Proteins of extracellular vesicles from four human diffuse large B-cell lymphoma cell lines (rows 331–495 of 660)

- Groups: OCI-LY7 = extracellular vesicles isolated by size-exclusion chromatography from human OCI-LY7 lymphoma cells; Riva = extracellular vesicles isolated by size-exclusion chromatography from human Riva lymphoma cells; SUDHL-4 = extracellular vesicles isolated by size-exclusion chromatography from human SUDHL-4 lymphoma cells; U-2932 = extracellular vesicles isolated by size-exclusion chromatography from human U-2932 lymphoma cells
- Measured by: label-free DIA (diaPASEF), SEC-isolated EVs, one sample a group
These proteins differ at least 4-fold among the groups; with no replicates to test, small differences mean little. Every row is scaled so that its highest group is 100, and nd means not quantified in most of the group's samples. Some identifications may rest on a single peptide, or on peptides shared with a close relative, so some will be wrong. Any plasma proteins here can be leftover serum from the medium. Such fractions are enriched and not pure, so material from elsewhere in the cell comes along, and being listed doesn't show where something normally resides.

| gene | accession | protein name | OCI-LY7 | Riva | SUDHL-4 | U-2932 |
| --- | --- | --- | --- | --- | --- | --- |
| ATP6V1G1 | O75348 | V-type proton ATPase subunit G 1 | 6 | nd | 100 | 28 |
| SEC22B | O75396 | Vesicle-trafficking protein SEC22b | 100 | 57 | 19 | 37 |
| CALM1/CALM2/CALM3 | P0DP23 | Calmodulin-1 | 35 | 18 | 83 | 100 |
| SAE1 | Q9UBE0 | SUMO-activating enzyme subunit 1 | 15 | nd | 100 | 68 |
| PAG1 | Q9NWQ8 | Phosphoprotein associated with glycosphingolipid-enriched microdomains 1 | 13 | nd | 100 | 31 |
| GBE1 | Q04446 | 1,4-alpha-glucan-branching enzyme | 41 | 14 | 9 | 100 |
| ARHGAP1 | Q07960 | Rho GTPase-activating protein 1 | 23 | 55 | 48 | 100 |
| DYNLRB2/DYNLRB1 | Q8TF09 | Dynein light chain roadblock-type 2 | 3 | nd | 100 | 32 |
| RAB21 | Q9UL25 | Ras-related protein Rab-21 | 11 | 30 | 100 | 38 |
| SNRPD1 | P62314 | Small nuclear ribonucleoprotein Sm D1 | 100 | nd | 13 | 12 |
| HARS1 | P12081 | Histidine--tRNA ligase, cytoplasmic | 100 | 18 | 19 | 13 |
| DDX17 | Q92841 | Probable ATP-dependent RNA helicase DDX17 | 59 | 18 | 100 | 81 |
| HSPBP1 | Q9NZL4 | Hsp70-binding protein 1 | 28 | 11 | 54 | 100 |
| ALDH9A1 | P49189 | 4-trimethylaminobutyraldehyde dehydrogenase | 100 | 32 | 38 | 17 |
| ATG3 | Q9NT62 | Ubiquitin-like-conjugating enzyme ATG3 | 24 | 100 | 27 | 86 |
| NDRG3 | Q9UGV2 | Protein NDRG3 | 58 | 2 | 100 | 24 |
| APEX1 | P27695 | DNA repair nuclease/redox regulator APEX1 | 100 | 16 | 30 | 24 |
| DIP2A | Q14689 | Disco-interacting protein 2 homolog A | 100 | 85 | 31 | 8 |
| PTPN6 | P29350 | Tyrosine-protein phosphatase non-receptor type 6 | 23 | 100 | 2 | 4 |
| MYO1D | O94832 | Unconventional myosin-Id | nd | 19 | 10 | 100 |
| TPT1 | P13693 | Translationally-controlled tumor protein | 37 | 16 | 82 | 100 |
| FYN | P06241 | Tyrosine-protein kinase Fyn | 21 | 100 | 49 | 81 |
| TAOK1 | Q7L7X3 | Serine/threonine-protein kinase TAO1 | 19 | 100 | nd | 75 |
| FHL1 | Q13642 | Four and a half LIM domains protein 1 | 5 | 100 | 20 | 6 |
| PDXK | O00764 | Pyridoxal kinase | 2 | 31 | 96 | 100 |
| ASMTL | O95671 | Probable bifunctional dTTP/UTP pyrophosphatase/methyltransferase protein | nd | 100 | 56 | 8 |
| LDHB | P07195 | L-lactate dehydrogenase B chain | 22 | 29 | 100 | 74 |
| IDH1 | O75874 | Isocitrate dehydrogenase [NADP] cytoplasmic | 18 | 100 | 44 | 72 |
| RALGPS2 | Q86X27 | Ras-specific guanine nucleotide-releasing factor RalGPS2 | 22 | 33 | 100 | 45 |
| SERBP1 | Q8NC51 | SERPINE1 mRNA-binding protein 1 | 100 | nd | 23 | 4 |
| PPP6C | O00743 | Serine/threonine-protein phosphatase 6 catalytic subunit | <1 | nd | 100 | 44 |
| ATXN10 | Q9UBB4 | Ataxin-10 | 40 | 23 | 68 | 100 |
| SSC5D | A1L4H1 | Soluble scavenger receptor cysteine-rich domain-containing protein SSC5D | 41 | 100 | 40 | 23 |
| LMAN2 | Q12907 | Vesicular integral-membrane protein VIP36 | 100 | 62 | 42 | 16 |
| H3-7 | Q5TEC6 | Histone H3-7 | 100 | nd | 15 | <1 |
| LRPPRC | P42704 | Leucine-rich PPR motif-containing protein, mitochondrial | 6 | 100 | nd | nd |
| DCK | P27707 | Deoxycytidine kinase | 100 | nd | 23 | 37 |
| RACGAP1 | Q9H0H5 | Rac GTPase-activating protein 1 | 100 | 91 | 21 | 32 |
| C4A | P0C0L4 | Complement C4-A | 100 | 22 | 26 | 5 |
| PIGR | P01833 | Polymeric immunoglobulin receptor | 9 | 100 | 34 | 41 |
| CYB5B | O43169 | Cytochrome b5 type B | 21 | 33 | 100 | 17 |
| GSTM1 | P09488 | Glutathione S-transferase Mu 1 | 40 | 100 | 42 | 22 |
| ITGA3 | P26006 | Integrin alpha-3 | 9 | 30 | nd | 100 |
| HSPA5 | P11021 | Endoplasmic reticulum chaperone BiP | 21 | 30 | 51 | 100 |
| PLXNB2 | O15031 | Plexin-B2 | 21 | 32 | 100 | 41 |
| TNK2 | Q07912 | Activated CDC42 kinase 1 | nd | 100 | 18 | 18 |
| VTA1 | Q9NP79 | Vacuolar protein sorting-associated protein VTA1 homolog | 4 | 30 | 100 | 76 |
| GYS1 | P13807 | Glycogen [starch] synthase, muscle | 13 | 7 | 10 | 100 |
| PRDX4 | Q13162 | Peroxiredoxin-4 | 3 | 76 | 31 | 100 |
| STMN1 | P16949 | Stathmin | 100 | 4 | 19 | nd |
| CD1C | P29017 | T-cell surface glycoprotein CD1c | 100 | nd | 16 | nd |
| PSMB8 | P28062 | Proteasome subunit beta type-8 | 100 | 16 | 18 | 33 |
| CSNK1G1 | Q9HCP0 | Casein kinase I isoform gamma-1 | 5 | 26 | 37 | 100 |
| PYGM | P11217 | Glycogen phosphorylase, muscle form | 24 | 100 | 24 | 23 |
| MVD | P53602 | Diphosphomevalonate decarboxylase | 20 | 37 | 59 | 100 |
| EPPK1 | P58107 | Epiplakin | 14 | 100 | 69 | 37 |
| ERGIC1 | Q969X5 | Endoplasmic reticulum-Golgi intermediate compartment protein 1 | 6 | nd | 100 | nd |
| IGLL5/IGLC6/IGLC1/… | B9A064 | Immunoglobulin lambda-like polypeptide 5 | 100 | 26 | nd | 11 |
| ECPAS | Q5VYK3 | Proteasome adapter and scaffold protein ECM29 | 100 | 12 | <1 | <1 |
| EIF3F | O00303 | Eukaryotic translation initiation factor 3 subunit F | 100 | 30 | 33 | 12 |
| HMGB3 | O15347 | High mobility group protein B3 | 100 | nd | 40 | 17 |
| SLC5A3 | P53794 | Sodium/myo-inositol cotransporter | 61 | 25 | 42 | 100 |
| ARF5 | P84085 | ADP-ribosylation factor 5 | 18 | 65 | 41 | 100 |
| BLK | P51451 | Tyrosine-protein kinase Blk | 16 | 58 | 100 | 74 |
| RAP1GDS1 | P52306 | Rap1 GTPase-GDP dissociation stimulator 1 | 6 | nd | 100 | 50 |
| TAX1BP1 | Q86VP1 | Tax1-binding protein 1 | 11 | nd | 100 | 12 |
| HNRNPC | P07910 | Heterogeneous nuclear ribonucleoproteins C1/C2 | 100 | 30 | 46 | <1 |
| RPL35A | P18077 | Large ribosomal subunit protein eL33 | 40 | 21 | 100 | 32 |
| DBN1 | Q16643 | Drebrin | 24 | 57 | 100 | 15 |
| ANO6 | Q4KMQ2 | Anoctamin-6 | 15 | nd | 100 | 39 |
| NIT2 | Q9NQR4 | Omega-amidase NIT2 | 100 | nd | 3 | 11 |
| RDX | P35241 | Radixin | 100 | 89 | 2 | 83 |
| CTNNA1 | P35221 | Catenin alpha-1 | 24 | nd | 7 | 100 |
| PRPF19 | Q9UMS4 | Pre-mRNA-processing factor 19 | 100 | 4 | 27 | 17 |
| CTH | P32929 | Cystathionine gamma-lyase | 5 | nd | nd | 100 |
| SLC4A2 | P04920 | Anion exchange protein 2 | 34 | 7 | 100 | 66 |
| ANGPTL3 | Q9Y5C1 | Angiopoietin-related protein 3 | 100 | 93 | 42 | 19 |
| BRIX1 | Q8TDN6 | Ribosome biogenesis protein BRX1 homolog | 49 | 13 | 100 | 42 |
| ITGB3 | P05106 | Integrin beta-3 | 22 | 100 | 56 | 65 |
| RPL26/RPL26L1 | P61254 | Large ribosomal subunit protein uL24 | 100 | 6 | 38 | 12 |
| BAG2 | O95816 | BAG family molecular chaperone regulator 2 | 35 | 25 | 62 | 100 |
| RPL35 | P42766 | Large ribosomal subunit protein uL29 | 100 | nd | 24 | 9 |
| TPD52 | P55327 | Tumor protein D52 | 100 | 22 | 46 | 76 |
| CHMP2A | O43633 | Charged multivesicular body protein 2a | 53 | 100 | 14 | 16 |
| DMD | P11532 | Dystrophin | 25 | 75 | 5 | 100 |
| RPL34 | P49207 | Large ribosomal subunit protein eL34 | 27 | 15 | 100 | 10 |
| PSD4 | Q8NDX1 | PH and SEC7 domain-containing protein 4 | 21 | 100 | 32 | 12 |
| VDAC1 | P21796 | Non-selective voltage-gated ion channel VDAC1 | 23 | 94 | 53 | 100 |
| COL3A1 | P02461 | Collagen alpha-1(III) chain | 100 | 5 | 16 | 6 |
| CBR1 | P16152 | Carbonyl reductase [NADPH] 1 | 100 | nd | 10 | 13 |
| HADHB | P55084 | Trifunctional enzyme subunit beta, mitochondrial | 23 | 36 | 100 | 38 |
| ATP1A3 | P13637 | Sodium/potassium-transporting ATPase subunit alpha-3 | 53 | 23 | 65 | 100 |
| RAB30 | Q15771 | Ras-related protein Rab-30 | 100 | nd | 24 | 13 |
| ELOC | Q15369 | Elongin-C | 100 | 2 | 67 | 27 |
| ICAM2 | P13598 | Intercellular adhesion molecule 2 | 100 | nd | 8 | 3 |
| ZG16B | Q96DA0 | Pancreatic adenocarcinoma up-regulated factor | 9 | 100 | 36 | 48 |
| KIDINS220 | Q9ULH0 | Kinase D-interacting substrate of 220 kDa | 23 | 100 | 33 | 34 |
| TXNDC17 | Q9BRA2 | Thioredoxin domain-containing protein 17 | 11 | 100 | 83 | 70 |
| WASF2 | Q9Y6W5 | Actin-binding protein WASF2 | 19 | 97 | 100 | 60 |
| COL12A1 | Q99715 | Collagen alpha-1(XII) chain | 20 | <1 | 100 | nd |
| PTER | Q96BW5 | N-acetyltaurine hydrolase | 100 | 14 | 15 | 11 |
| MYDGF | Q969H8 | Myeloid-derived growth factor | 25 | 27 | 27 | 100 |
| H2AX | P16104 | Histone H2AX | 100 | 5 | 96 | 4 |
| C2 | P06681 | Complement C2 | 100 | 83 | 38 | 10 |
| LRIG1 | Q96JA1 | Leucine-rich repeats and immunoglobulin-like domains protein 1 | 37 | 30 | 8 | 100 |
| STK10 | O94804 | Serine/threonine-protein kinase 10 | 7 | 23 | 100 | 51 |
| NOTCH1 | P46531 | Neurogenic locus notch homolog protein 1 | nd | 100 | 45 | 11 |
| CAMP | P49913 | Cathelicidin antimicrobial peptide | 84 | 9 | 100 | nd |
| CANX | P27824 | Calnexin | 13 | 100 | 77 | 88 |
| ARHGEF6 | Q15052 | Rho guanine nucleotide exchange factor 6 | 100 | nd | 43 | 14 |
| PRP4K | Q13523 | Serine/threonine-protein kinase PRP4 homolog | 40 | 3 | 48 | 100 |
| M6PR | P20645 | Cation-dependent mannose-6-phosphate receptor | 4 | 25 | 100 | 28 |
| TPRG1L | Q5T0D9 | Tumor protein p63-regulated gene 1-like protein | 9 | nd | 100 | 89 |
| PPP4C | P60510 | Serine/threonine-protein phosphatase 4 catalytic subunit | 100 | 13 | 29 | 12 |
| NPC1 | O15118 | NPC intracellular cholesterol transporter 1 | 30 | 100 | 38 | 24 |
| TOM1 | O60784 | Target of Myb1 membrane trafficking protein | 5 | 100 | 9 | 50 |
| CD72 | P21854 | B-cell differentiation antigen CD72 | 97 | 91 | 100 | 15 |
| AP2A1 | O95782 | AP-2 complex subunit alpha-1 | 44 | 87 | 23 | 100 |
| RPL37A | P61513 | Large ribosomal subunit protein eL43 | 100 | 25 | 66 | 65 |
| APP | P05067 | Amyloid-beta precursor protein | 35 | 100 | 8 | 47 |
| EEF1E1 | O43324 | Eukaryotic translation elongation factor 1 epsilon-1 | 65 | 24 | 100 | 59 |
| MTA3 | Q9BTC8 | Metastasis-associated protein MTA3 | 100 | nd | 55 | 20 |
| GSS | P48637 | Glutathione synthetase | 13 | 43 | 37 | 100 |
| THOC2 | Q8NI27 | THO complex subunit 2 | 23 | 44 | 91 | 100 |
| PECAM1 | P16284 | Platelet endothelial cell adhesion molecule | 100 | 7 | 26 | nd |
| SRGAP2B | P0DMP2 | SLIT-ROBO Rho GTPase-activating protein 2B | 34 | 27 | 24 | 100 |
| ETF1 | P62495 | Eukaryotic peptide chain release factor subunit 1 | 100 | <1 | 12 | 18 |
| BPNT1 | O95861 | 3'(2'),5'-bisphosphate nucleotidase 1 | 100 | 6 | 43 | 29 |
| CUL2 | Q13617 | Cullin-2 | 100 | 17 | 42 | 39 |
| JAK1 | P23458 | Tyrosine-protein kinase JAK1 | 51 | 49 | 10 | 100 |
| FCRLA | Q7L513 | Fc receptor-like A | 100 | 16 | 78 | 26 |
| FAM177A1 | Q8N128 | Protein FAM177A1 | 14 | nd | 100 | 55 |
| ADGRE5 | P48960 | Adhesion G protein-coupled receptor E5 | 35 | 100 | 14 | <1 |
| SSBP1 | Q04837 | Single-stranded DNA-binding protein, mitochondrial | 11 | 14 | 100 | 19 |
| ENAH | Q8N8S7 | Protein enabled homolog | 65 | 48 | 5 | 100 |
| VAMP2 | P63027 | Vesicle-associated membrane protein 2 | 9 | nd | 76 | 100 |
| PCDH9 | Q9HC56 | Protocadherin-9 | nd | 100 | nd | 9 |
| DUT | P33316 | Deoxyuridine 5'-triphosphate nucleotidohydrolase, mitochondrial | 100 | nd | 7 | 22 |
| RRBP1 | Q9P2E9 | Ribosome-binding protein 1 | 100 | 10 | 11 | 30 |
| FAT4 | Q6V0I7 | Protocadherin Fat 4 | 100 | 58 | 50 | 24 |
| UBA7 | P41226 | Ubiquitin-like modifier-activating enzyme 7 | 7 | nd | 100 | 16 |
| KIF14 | Q15058 | Kinesin-like protein KIF14 | 100 | 35 | 6 | 11 |
| MAMDC2 | Q7Z304 | MAM domain-containing protein 2 | 60 | 100 | 70 | 25 |
| SLC25A3 | Q00325 | Solute carrier family 25 member 3 | 33 | 21 | 100 | 20 |
| MTREX | P42285 | Exosome RNA helicase MTR4 | 100 | 18 | 36 | 45 |
| CST1 | P01037 | Cystatin-SN | 2 | 100 | nd | 25 |
| PKP1 | Q13835 | Plakophilin-1 | 22 | 100 | 55 | 29 |
| SF1 | Q15637 | Splicing factor 1 | 69 | nd | 17 | 100 |
| TXLNA | P40222 | Alpha-taxilin | 7 | 36 | 11 | 100 |
| CLTA | P09496 | Clathrin light chain A | 5 | 100 | 78 | 16 |
| PTPN1 | P18031 | Tyrosine-protein phosphatase non-receptor type 1 | 11 | 55 | nd | 100 |
| TNIP1 | Q15025 | TNFAIP3-interacting protein 1 | 4 | 23 | 26 | 100 |
| PCNA | P12004 | Proliferating cell nuclear antigen | 100 | 8 | 5 | 46 |
| SCARB1 | Q8WTV0 | Scavenger receptor class B member 1 | 83 | 18 | 100 | 87 |
| KDM1A | O60341 | Lysine-specific histone demethylase 1A | 100 | 15 | 1 | 28 |
| CYB5R2 | Q6BCY4 | NADH-cytochrome b5 reductase 2 | 11 | 79 | 15 | 100 |
| HSD17B12 | Q53GQ0 | Very-long-chain 3-oxoacyl-CoA reductase | 12 | nd | 100 | 73 |
| GLMN | Q92990 | Glomulin | nd | 19 | 18 | 100 |
| FKBP4 | Q02790 | Peptidyl-prolyl cis-trans isomerase FKBP4 | 62 | 6 | 100 | 28 |
| CALCOCO2 | Q13137 | Calcium-binding and coiled-coil domain-containing protein 2 | 10 | 8 | 56 | 100 |
| MVP | Q14764 | Major vault protein | 14 | 71 | 21 | 100 |
| LPAR2 | Q9HBW0 | Lysophosphatidic acid receptor 2 | 22 | 100 | nd | 12 |
| P4HB | P07237 | Protein disulfide-isomerase | 45 | 33 | 14 | 100 |
| CYB5R3 | P00387 | NADH-cytochrome b5 reductase 3 | 10 | nd | 100 | nd |
| CD44 | P16070 | CD44 antigen | 100 | 53 | 16 | 49 |